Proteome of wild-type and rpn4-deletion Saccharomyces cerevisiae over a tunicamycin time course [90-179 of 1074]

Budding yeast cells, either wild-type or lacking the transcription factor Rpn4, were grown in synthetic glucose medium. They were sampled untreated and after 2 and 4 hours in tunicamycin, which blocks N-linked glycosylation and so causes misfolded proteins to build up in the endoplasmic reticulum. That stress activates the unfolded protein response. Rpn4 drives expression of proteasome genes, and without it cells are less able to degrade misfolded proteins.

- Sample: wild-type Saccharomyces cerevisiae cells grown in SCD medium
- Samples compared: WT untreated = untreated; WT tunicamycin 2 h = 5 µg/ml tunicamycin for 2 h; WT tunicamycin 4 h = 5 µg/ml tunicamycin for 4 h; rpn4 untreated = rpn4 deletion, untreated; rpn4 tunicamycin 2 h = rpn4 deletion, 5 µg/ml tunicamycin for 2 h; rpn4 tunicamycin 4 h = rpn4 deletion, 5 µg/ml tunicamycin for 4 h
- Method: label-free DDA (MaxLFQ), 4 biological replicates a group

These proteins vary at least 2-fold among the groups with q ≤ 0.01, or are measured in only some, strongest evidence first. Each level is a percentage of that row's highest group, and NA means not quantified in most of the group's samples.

gene_name,WT untreated,WT tunicamycin 2 h,WT tunicamycin 4 h,rpn4 untreated,rpn4 tunicamycin 2 h,rpn4 tunicamycin 4 h
PLB1,11,23,100,35,45,89
ECM21,11,20,100,10,29,85
CAR2,16,14,55,69,67,100
NCE103,8,35,34,81,100,69
GRE3,21,29,100,35,45,76
PNC1,17,29,100,35,54,90
EUG1,21,44,100,30,44,78
AXL2,17,38,100,16,30,85
HXT5,13,12,100,9,8,82
YPS3,NA,2,100,NA,3,58
YKL091C,10,31,72,56,64,100
YJR096W,13,21,90,24,34,100
ADH4,13,23,100,15,19,43
YNR065C,16,13,100,22,25,54
PDI1,24,45,100,28,42,79
NOP4,100,79,22,70,60,25
GDE1,9,21,100,38,46,78
MYO1,76,40,4,100,93,50
CPR4,5,48,100,36,48,86
TPS2,26,37,97,45,64,100
GPC1,5,16,100,21,33,66
AAH1,100,73,32,58,46,25
ATG19,8,22,44,24,50,100
SST2,100,82,7,12,11,5
ECM29,68,97,100,9,8,14
YBR085C-A,15,24,60,39,54,100
LSC2,25,39,100,45,61,100
NTH1,21,29,96,47,59,100
RNY1,NA,7,85,19,33,100
GOR1,23,26,92,42,52,100
PUN1,13,25,100,21,29,63
HSP78,25,30,72,86,92,100
CMK2,25,44,100,42,62,100
SSA1,24,36,58,96,100,93
NSA2,100,77,29,63,47,14
GAP1,92,100,18,74,91,27
EMI2,21,30,87,44,57,100
YET2,NA,5,100,NA,10,74
NOG1,100,87,33,75,62,26
RNR1,100,93,26,84,80,55
MPD1,26,51,100,41,57,86
ALB1,100,67,14,80,54,21
PMT3,11,39,100,24,34,77
MRD1,100,77,17,78,63,34
YMR315W,29,45,100,49,59,79
YLR352W,10,13,100,15,30,90
YRF1-6/YRF1-7/YRF1-3/…,31,23,5,100,96,13
TY2B-LR1,29,91,36,76,100,40
RLP7,100,65,26,61,50,20
TRE2,NA,8,100,9,7,89
GFA1,27,39,100,42,49,74
RPF1,100,75,34,71,56,17
ERV29,23,41,100,39,49,82
YOR385W,8,27,100,18,26,79
ARO10,7,21,100,10,22,82
YRO2,23,20,10,100,75,63
FMP16,NA,NA,100,NA,6,55
YNL134C,25,32,100,23,32,88
REI1,100,75,21,87,68,38
YBR137W,NA,8,NA,64,100,18
VID28,NA,20,100,6,20,64
HMX1,19,46,67,65,82,100
KSP1,15,26,76,69,73,100
DBP2,100,83,38,56,52,30
DCS1,28,34,100,40,52,100
YHR112C,27,33,100,45,51,100
ENO1,22,25,99,52,62,100
TPS1,23,33,95,42,54,100
PDR5,36,37,30,92,100,86
NNR1,12,17,75,27,38,100
RCN2,24,42,100,39,54,100
RCN1,14,24,100,27,42,98
PHO3,62,46,23,100,86,58
PAI3,NA,10,97,23,34,100
TSL1,43,30,100,27,41,93
YBL028C,100,74,18,46,44,12
GPH1,9,7,38,35,45,100
HSP82,24,36,55,91,100,84
APE1,26,34,71,44,50,100
TY1B-MR1,65,60,28,100,86,51
PET10,29,32,89,46,49,100
ALT2,100,94,16,52,59,20
MPT5,14,41,100,47,64,90
MRP8,29,38,93,46,56,100
PMT5,10,16,100,NA,23,45
YMR262W,11,10,76,26,52,100
TSA1,31,48,100,44,55,93
RKI1,100,75,36,52,45,25
YIP3,31,35,100,32,36,60
YLR345W,11,19,98,35,40,100